**Serum metabolites of specific-pathogen-free female BALB/c mice fed five diets differing in fiber content and source**

Female BALB/c mice housed under specific-pathogen-free conditions were fed one of five diets for 40 days: fiber-free, fiber-rich, fiber-supplemented, inulin-supplemented, or a standard LabDiet chow. Serum was then collected and polar metabolites measured by capillary electrophoresis–mass spectrometry in positive mode. Dietary fiber is fermented by gut bacteria, so changes in fiber can alter the microbial metabolites that reach the blood. Inulin is a fructose polymer used as a fermentable prebiotic fiber.

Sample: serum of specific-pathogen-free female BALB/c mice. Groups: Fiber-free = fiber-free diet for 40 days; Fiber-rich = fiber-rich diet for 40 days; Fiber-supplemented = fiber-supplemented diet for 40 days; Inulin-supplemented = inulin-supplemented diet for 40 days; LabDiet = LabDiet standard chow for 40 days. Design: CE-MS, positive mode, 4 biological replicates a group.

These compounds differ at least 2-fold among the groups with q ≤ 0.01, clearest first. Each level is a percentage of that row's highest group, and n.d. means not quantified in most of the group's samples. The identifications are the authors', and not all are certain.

Trimethylamine N-oxide | Fiber-free = 18, Fiber-rich = 98, Fiber-supplemented = 77, Inulin-supplemented = 37, LabDiet = 100
ADMA | Fiber-free = 32, Fiber-rich = 53, Fiber-supplemented = 40, Inulin-supplemented = 38, LabDiet = 100
Dimethylglycine | Fiber-free = 45, Fiber-rich = 100, Fiber-supplemented = 47, Inulin-supplemented = 38, LabDiet = 69
Pipecolic acid | Fiber-free = 62, Fiber-rich = 69, Fiber-supplemented = 60, Inulin-supplemented = 45, LabDiet = 100
Lysine | Fiber-free = 90, Fiber-rich = 76, Fiber-supplemented = 100, Inulin-supplemented = 95, LabDiet = 50

Trimethylamine N-oxide varies most, lowest on the fiber-free diet and highest on standard chow and the fiber-rich diet; it is made when gut microbes convert dietary choline or carnitine to trimethylamine, which the liver then oxidizes. Asymmetric dimethylarginine is highest and lysine lowest with standard chow. Standard chow is a grain-based diet that differs from the other formulations in many ingredients besides fiber, so its differences cannot be attributed to fiber alone.